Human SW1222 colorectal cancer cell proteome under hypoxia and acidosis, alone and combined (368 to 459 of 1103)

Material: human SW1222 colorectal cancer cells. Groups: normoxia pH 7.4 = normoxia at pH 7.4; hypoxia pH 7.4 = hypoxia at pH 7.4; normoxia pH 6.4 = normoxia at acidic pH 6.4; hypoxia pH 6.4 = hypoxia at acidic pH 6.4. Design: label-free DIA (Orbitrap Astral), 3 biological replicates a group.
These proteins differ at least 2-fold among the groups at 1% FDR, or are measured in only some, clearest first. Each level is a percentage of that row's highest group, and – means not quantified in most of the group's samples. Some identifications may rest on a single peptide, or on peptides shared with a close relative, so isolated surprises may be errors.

SEC14L2 (SEC14-like protein 2) [O76054]: normoxia pH 7.4 = 35, hypoxia pH 7.4 = 44, normoxia pH 6.4 = 47, hypoxia pH 6.4 = 100; NIBAN2 (Protein Niban 2) [Q96TA1]: normoxia pH 7.4 = 28, hypoxia pH 7.4 = 52, normoxia pH 6.4 = 33, hypoxia pH 6.4 = 100; BLM (RecQ-like DNA helicase BLM) [P54132]: normoxia pH 7.4 = 100, hypoxia pH 7.4 = 66, normoxia pH 6.4 = 95, hypoxia pH 6.4 = 36; CLK3 (Dual specificity protein kinase CLK3) [P49761]: normoxia pH 7.4 = 30, hypoxia pH 7.4 = 51, normoxia pH 6.4 = 35, hypoxia pH 6.4 = 100; MPZL2 (Myelin protein zero-like protein 2) [O60487]: normoxia pH 7.4 = 29, hypoxia pH 7.4 = 55, normoxia pH 6.4 = 34, hypoxia pH 6.4 = 100; TESC (Calcineurin B homologous protein 3) [Q96BS2]: normoxia pH 7.4 = 100, hypoxia pH 7.4 = 32, normoxia pH 6.4 = 76, hypoxia pH 6.4 = 25; DYNC2I2 (Cytoplasmic dynein 2 intermediate chain 2) [Q96EX3]: normoxia pH 7.4 = 100, hypoxia pH 7.4 = 62, normoxia pH 6.4 = 56, hypoxia pH 6.4 = 20; KPNA7 (Importin subunit alpha-8) [A9QM74]: normoxia pH 7.4 = 100, hypoxia pH 7.4 = 77, normoxia pH 6.4 = 66, hypoxia pH 6.4 = 26; S100A13 (Protein S100-A13) [Q99584]: normoxia pH 7.4 = 26, hypoxia pH 7.4 = 85, normoxia pH 6.4 = 59, hypoxia pH 6.4 = 100; DCDC2 (Doublecortin domain-containing protein 2) [Q9UHG0]: normoxia pH 7.4 = 100, hypoxia pH 7.4 = 76, normoxia pH 6.4 = 69, hypoxia pH 6.4 = 26; RAD51C (DNA repair protein RAD51 homolog 3) [O43502]: normoxia pH 7.4 = 100, hypoxia pH 7.4 = 63, normoxia pH 6.4 = 62, hypoxia pH 6.4 = 31; ALPP/ALPG (Alkaline phosphatase, placental type) [P05187]: normoxia pH 7.4 = –, hypoxia pH 7.4 = 21, normoxia pH 6.4 = –, hypoxia pH 6.4 = 100; CAV1 (Caveolin-1) [Q03135]: normoxia pH 7.4 = –, hypoxia pH 7.4 = 34, normoxia pH 6.4 = 18, hypoxia pH 6.4 = 100; BAHD1 (Bromo adjacent homology domain-containing 1 protein) [Q8TBE0]: normoxia pH 7.4 = 100, hypoxia pH 7.4 = 47, normoxia pH 6.4 = 40, hypoxia pH 6.4 = 21; KIFC1 (Kinesin-like protein KIFC1) [Q9BW19]: normoxia pH 7.4 = 100, hypoxia pH 7.4 = 75, normoxia pH 6.4 = 77, hypoxia pH 6.4 = 34; CREB3 (Cyclic AMP-responsive element-binding protein 3) [O43889]: normoxia pH 7.4 = 64, hypoxia pH 7.4 = 24, normoxia pH 6.4 = 23, hypoxia pH 6.4 = 100; ABHD3 (Phospholipase ABHD3) [Q8WU67]: normoxia pH 7.4 = 30, hypoxia pH 7.4 = 34, normoxia pH 6.4 = 37, hypoxia pH 6.4 = 100; TMCC3 (Transmembrane and coiled-coil domain protein 3) [Q9ULS5]: normoxia pH 7.4 = 30, hypoxia pH 7.4 = 36, normoxia pH 6.4 = 54, hypoxia pH 6.4 = 100; RNF166 (E3 ubiquitin-protein ligase RNF166) [Q96A37]: normoxia pH 7.4 = 100, hypoxia pH 7.4 = 39, normoxia pH 6.4 = 85, hypoxia pH 6.4 = 24; PRR11 (Proline-rich protein 11) [Q96HE9]: normoxia pH 7.4 = 100, hypoxia pH 7.4 = 75, normoxia pH 6.4 = 78, hypoxia pH 6.4 = 35; KDM4A (Lysine-specific demethylase 4A) [O75164]: normoxia pH 7.4 = 45, hypoxia pH 7.4 = 100, normoxia pH 6.4 = 41, hypoxia pH 6.4 = 60; PNPLA8 (Calcium-independent phospholipase A2-gamma) [Q9NP80]: normoxia pH 7.4 = 29, hypoxia pH 7.4 = 50, normoxia pH 6.4 = 34, hypoxia pH 6.4 = 100; ZNF185 (Zinc finger protein 185) [O15231]: normoxia pH 7.4 = 27, hypoxia pH 7.4 = 45, normoxia pH 6.4 = 41, hypoxia pH 6.4 = 100.
STXBP4 (Syntaxin-binding protein 4) [Q6ZWJ1]: normoxia pH 7.4 = 87, hypoxia pH 7.4 = 63, normoxia pH 6.4 = 100, hypoxia pH 6.4 = 27; KNSTRN (Small kinetochore-associated protein) [Q9Y448]: normoxia pH 7.4 = 100, hypoxia pH 7.4 = 80, normoxia pH 6.4 = 90, hypoxia pH 6.4 = 33; POLR3K (DNA-directed RNA polymerase III subunit RPC10) [Q9Y2Y1]: normoxia pH 7.4 = 100, hypoxia pH 7.4 = 43, normoxia pH 6.4 = 67, hypoxia pH 6.4 = 23; CDC7 (Cell division cycle 7-related protein kinase) [O00311]: normoxia pH 7.4 = 100, hypoxia pH 7.4 = 95, normoxia pH 6.4 = 98, hypoxia pH 6.4 = 31; GPA33 (Cell surface A33 antigen) [Q99795]: normoxia pH 7.4 = 27, hypoxia pH 7.4 = 100, normoxia pH 6.4 = 63, hypoxia pH 6.4 = 78; ATPAF2 (ATP synthase mitochondrial F1 complex assembly factor 2) [Q8N5M1]: normoxia pH 7.4 = 22, hypoxia pH 7.4 = 74, normoxia pH 6.4 = 48, hypoxia pH 6.4 = 100; CPEB2 (Cytoplasmic polyadenylation element-binding protein 2) [Q7Z5Q1]: normoxia pH 7.4 = 65, hypoxia pH 7.4 = 23, normoxia pH 6.4 = 20, hypoxia pH 6.4 = 100; FBXL6 (F-box/LRR-repeat protein 6) [Q8N531]: normoxia pH 7.4 = 100, hypoxia pH 7.4 = 77, normoxia pH 6.4 = 76, hypoxia pH 6.4 = 32; CCDC85B (Coiled-coil domain-containing protein 85B) [Q15834]: normoxia pH 7.4 = 71, hypoxia pH 7.4 = 54, normoxia pH 6.4 = 100, hypoxia pH 6.4 = 21; ZBTB10 (Zinc finger and BTB domain-containing protein 10) [Q96DT7]: normoxia pH 7.4 = 97, hypoxia pH 7.4 = 73, normoxia pH 6.4 = 100, hypoxia pH 6.4 = 33; FAR1 (Fatty acyl-CoA reductase 1) [Q8WVX9]: normoxia pH 7.4 = 100, hypoxia pH 7.4 = 91, normoxia pH 6.4 = 69, hypoxia pH 6.4 = 27; SQLE (Squalene monooxygenase) [Q14534]: normoxia pH 7.4 = 27, hypoxia pH 7.4 = 41, normoxia pH 6.4 = 32, hypoxia pH 6.4 = 100; ASAP2 (Arf-GAP with SH3 domain, ANK repeat and PH domain-containing protein 2) [O43150]: normoxia pH 7.4 = 37, hypoxia pH 7.4 = 45, normoxia pH 6.4 = 36, hypoxia pH 6.4 = 100; ORC6 (Origin recognition complex subunit 6) [Q9Y5N6]: normoxia pH 7.4 = 100, hypoxia pH 7.4 = 45, normoxia pH 6.4 = 76, hypoxia pH 6.4 = 21; MPI (Mannose-6-phosphate isomerase) [P34949]: normoxia pH 7.4 = 40, hypoxia pH 7.4 = 99, normoxia pH 6.4 = 31, hypoxia pH 6.4 = 100; GPATCH2 (G patch domain-containing protein 2) [Q9NW75]: normoxia pH 7.4 = 100, hypoxia pH 7.4 = 54, normoxia pH 6.4 = 95, hypoxia pH 6.4 = 27; GPN3 (GPN-loop GTPase 3) [Q9UHW5]: normoxia pH 7.4 = 100, hypoxia pH 7.4 = 57, normoxia pH 6.4 = 65, hypoxia pH 6.4 = 37; TIPIN (TIMELESS-interacting protein) [Q9BVW5]: normoxia pH 7.4 = 96, hypoxia pH 7.4 = 66, normoxia pH 6.4 = 100, hypoxia pH 6.4 = 29; CEP131 (Centrosomal protein of 131 kDa) [Q9UPN4]: normoxia pH 7.4 = 100, hypoxia pH 7.4 = 73, normoxia pH 6.4 = 97, hypoxia pH 6.4 = 26; CD9 (CD9 antigen) [P21926]: normoxia pH 7.4 = 19, hypoxia pH 7.4 = 88, normoxia pH 6.4 = 33, hypoxia pH 6.4 = 100; CDCP1 (CUB domain-containing protein 1) [Q9H5V8]: normoxia pH 7.4 = 35, hypoxia pH 7.4 = 47, normoxia pH 6.4 = 42, hypoxia pH 6.4 = 100; ARL5B (ADP-ribosylation factor-like protein 5B) [Q96KC2]: normoxia pH 7.4 = 23, hypoxia pH 7.4 = 41, normoxia pH 6.4 = 22, hypoxia pH 6.4 = 100; TRUB2 (Pseudouridylate synthase TRUB2, mitochondrial) [O95900]: normoxia pH 7.4 = 93, hypoxia pH 7.4 = 45, normoxia pH 6.4 = 100, hypoxia pH 6.4 = 38.
H2BC12L (Histone H2B type F-S) [P57053]: normoxia pH 7.4 = 100, hypoxia pH 7.4 = 20, normoxia pH 6.4 = 24, hypoxia pH 6.4 = 37; ECI2 (Enoyl-CoA delta isomerase 2) [O75521]: normoxia pH 7.4 = 30, hypoxia pH 7.4 = 60, normoxia pH 6.4 = 41, hypoxia pH 6.4 = 100; SMTN (Smoothelin) [P53814]: normoxia pH 7.4 = 100, hypoxia pH 7.4 = 39, normoxia pH 6.4 = 72, hypoxia pH 6.4 = 28; SLC25A39 (Mitochondrial glutathione transporter SLC25A39) [Q9BZJ4]: normoxia pH 7.4 = 85, hypoxia pH 7.4 = 100, normoxia pH 6.4 = 42, hypoxia pH 6.4 = 20; CYP51A1 (Lanosterol 14-alpha demethylase) [Q16850]: normoxia pH 7.4 = 47, hypoxia pH 7.4 = 85, normoxia pH 6.4 = 40, hypoxia pH 6.4 = 100; SKA2 (Spindle and kinetochore-associated protein 2) [Q8WVK7]: normoxia pH 7.4 = 71, hypoxia pH 7.4 = 82, normoxia pH 6.4 = 100, hypoxia pH 6.4 = 23; RIF1 (Telomere-associated protein RIF1) [Q5UIP0]: normoxia pH 7.4 = 100, hypoxia pH 7.4 = 86, normoxia pH 6.4 = 100, hypoxia pH 6.4 = 37; CDCA2 (Cell division cycle-associated protein 2) [Q69YH5]: normoxia pH 7.4 = 100, hypoxia pH 7.4 = 79, normoxia pH 6.4 = 86, hypoxia pH 6.4 = 29; SMOC2 (SPARC-related modular calcium-binding protein 2) [Q9H3U7]: normoxia pH 7.4 = 100, hypoxia pH 7.4 = 67, normoxia pH 6.4 = 55, hypoxia pH 6.4 = 27; CKAP2L (Cytoskeleton-associated protein 2-like) [Q8IYA6]: normoxia pH 7.4 = 100, hypoxia pH 7.4 = 92, normoxia pH 6.4 = 68, hypoxia pH 6.4 = 25; ABHD4 ((Lyso)-N-acylphosphatidylethanolamine lipase) [Q8TB40]: normoxia pH 7.4 = 34, hypoxia pH 7.4 = 42, normoxia pH 6.4 = 30, hypoxia pH 6.4 = 100; CDK6 (Cyclin-dependent kinase 6) [Q00534]: normoxia pH 7.4 = 100, hypoxia pH 7.4 = 55, normoxia pH 6.4 = 66, hypoxia pH 6.4 = 35; PBK (Lymphokine-activated killer T-cell-originated protein kinase) [Q96KB5]: normoxia pH 7.4 = 100, hypoxia pH 7.4 = 72, normoxia pH 6.4 = 83, hypoxia pH 6.4 = 38; RIT1 (GTP-binding protein Rit1) [Q92963]: normoxia pH 7.4 = 28, hypoxia pH 7.4 = 44, normoxia pH 6.4 = 33, hypoxia pH 6.4 = 100; STN1 (CST complex subunit STN1) [Q9H668]: normoxia pH 7.4 = 31, hypoxia pH 7.4 = 48, normoxia pH 6.4 = 40, hypoxia pH 6.4 = 100; ZNF142 (Zinc finger protein 142) [P52746]: normoxia pH 7.4 = 100, hypoxia pH 7.4 = 49, normoxia pH 6.4 = 45, hypoxia pH 6.4 = 25; PFKP (ATP-dependent 6-phosphofructokinase, platelet type) [Q01813]: normoxia pH 7.4 = 45, hypoxia pH 7.4 = 93, normoxia pH 6.4 = 44, hypoxia pH 6.4 = 100; GNL3L (Guanine nucleotide-binding protein-like 3-like protein) [Q9NVN8]: normoxia pH 7.4 = 100, hypoxia pH 7.4 = 61, normoxia pH 6.4 = 89, hypoxia pH 6.4 = 35; LDHA (L-lactate dehydrogenase A chain) [P00338]: normoxia pH 7.4 = 39, hypoxia pH 7.4 = 100, normoxia pH 6.4 = 43, hypoxia pH 6.4 = 85; RAB4B (Ras-related protein Rab-4B) [P61018]: normoxia pH 7.4 = 25, hypoxia pH 7.4 = 55, normoxia pH 6.4 = 38, hypoxia pH 6.4 = 100; GATA6 (Transcription factor GATA-6) [Q92908]: normoxia pH 7.4 = 100, hypoxia pH 7.4 = 52, normoxia pH 6.4 = 64, hypoxia pH 6.4 = 29; MIEN1 (Migration and invasion enhancer 1) [Q9BRT3]: normoxia pH 7.4 = 32, hypoxia pH 7.4 = 83, normoxia pH 6.4 = 100, hypoxia pH 6.4 = 87; TRMO (tRNA (adenine(37)-N6)-methyltransferase) [Q9BU70]: normoxia pH 7.4 = 100, hypoxia pH 7.4 = 68, normoxia pH 6.4 = 78, hypoxia pH 6.4 = 30.
SOD1 (Superoxide dismutase [Cu-Zn]) [P00441]: normoxia pH 7.4 = 21, hypoxia pH 7.4 = 100, normoxia pH 6.4 = 56, hypoxia pH 6.4 = 89; NDC80 (Kinetochore protein NDC80 homolog) [O14777]: normoxia pH 7.4 = 100, hypoxia pH 7.4 = 91, normoxia pH 6.4 = 99, hypoxia pH 6.4 = 39; BUB1B (Mitotic checkpoint serine/threonine-protein kinase BUB1 beta) [O60566]: normoxia pH 7.4 = 84, hypoxia pH 7.4 = 86, normoxia pH 6.4 = 100, hypoxia pH 6.4 = 35; GPX1 (Glutathione peroxidase 1) [P07203]: normoxia pH 7.4 = 37, hypoxia pH 7.4 = 68, normoxia pH 6.4 = 65, hypoxia pH 6.4 = 100; CBX2 (Chromobox protein homolog 2) [Q14781]: normoxia pH 7.4 = 81, hypoxia pH 7.4 = 65, normoxia pH 6.4 = 100, hypoxia pH 6.4 = 28; TRIM26 (Tripartite motif-containing protein 26) [Q12899]: normoxia pH 7.4 = 100, hypoxia pH 7.4 = 79, normoxia pH 6.4 = 86, hypoxia pH 6.4 = 31; WDR45B (WD repeat domain phosphoinositide-interacting protein 3) [Q5MNZ6]: normoxia pH 7.4 = 41, hypoxia pH 7.4 = 66, normoxia pH 6.4 = 33, hypoxia pH 6.4 = 100; GALNT3 (Polypeptide N-acetylgalactosaminyltransferase 3) [Q14435]: normoxia pH 7.4 = 30, hypoxia pH 7.4 = 60, normoxia pH 6.4 = 41, hypoxia pH 6.4 = 100; C16orf87 (UPF0547 protein C16orf87) [Q6PH81]: normoxia pH 7.4 = 100, hypoxia pH 7.4 = 61, normoxia pH 6.4 = 77, hypoxia pH 6.4 = 28; COL1A1 (Collagen alpha-1(I) chain) [P02452]: normoxia pH 7.4 = 34, hypoxia pH 7.4 = 69, normoxia pH 6.4 = 61, hypoxia pH 6.4 = 100; ZNF639 (Zinc finger protein 639) [Q9UID6]: normoxia pH 7.4 = 100, hypoxia pH 7.4 = 70, normoxia pH 6.4 = 94, hypoxia pH 6.4 = 30; IL33 (Interleukin-33) [O95760]: normoxia pH 7.4 = –, hypoxia pH 7.4 = 48, normoxia pH 6.4 = 32, hypoxia pH 6.4 = 100; EML2 (Echinoderm microtubule-associated protein-like 2) [O95834]: normoxia pH 7.4 = 36, hypoxia pH 7.4 = 54, normoxia pH 6.4 = 54, hypoxia pH 6.4 = 100; ZRANB3 (DNA annealing helicase and endonuclease ZRANB3) [Q5FWF4]: normoxia pH 7.4 = 100, hypoxia pH 7.4 = 84, normoxia pH 6.4 = 79, hypoxia pH 6.4 = 28; RBL2 (Retinoblastoma-like protein 2) [Q08999]: normoxia pH 7.4 = 35, hypoxia pH 7.4 = 47, normoxia pH 6.4 = 56, hypoxia pH 6.4 = 100; SGO1 (Shugoshin 1) [Q5FBB7]: normoxia pH 7.4 = 70, hypoxia pH 7.4 = 76, normoxia pH 6.4 = 100, hypoxia pH 6.4 = 28; XPR1 (Solute carrier family 53 member 1) [Q9UBH6]: normoxia pH 7.4 = 100, hypoxia pH 7.4 = 33, normoxia pH 6.4 = 54, hypoxia pH 6.4 = 30; TCEAL1 (Transcription elongation factor A protein-like 1) [Q15170]: normoxia pH 7.4 = 100, hypoxia pH 7.4 = 55, normoxia pH 6.4 = 41, hypoxia pH 6.4 = 25; AAMP (Angio-associated migratory cell protein) [Q13685]: normoxia pH 7.4 = 100, hypoxia pH 7.4 = 66, normoxia pH 6.4 = 84, hypoxia pH 6.4 = 41; LUM (Lumican) [P51884]: normoxia pH 7.4 = 30, hypoxia pH 7.4 = 67, normoxia pH 6.4 = 64, hypoxia pH 6.4 = 100; RNF115 (E3 ubiquitin-protein ligase RNF115) [Q9Y4L5]: normoxia pH 7.4 = 50, hypoxia pH 7.4 = 55, normoxia pH 6.4 = 100, hypoxia pH 6.4 = 25; NOP53 (Ribosome biogenesis protein NOP53) [Q9NZM5]: normoxia pH 7.4 = 96, hypoxia pH 7.4 = 69, normoxia pH 6.4 = 100, hypoxia pH 6.4 = 32; ERBB3 (Receptor tyrosine-protein kinase erbB-3) [P21860]: normoxia pH 7.4 = 34, hypoxia pH 7.4 = 50, normoxia pH 6.4 = 40, hypoxia pH 6.4 = 100.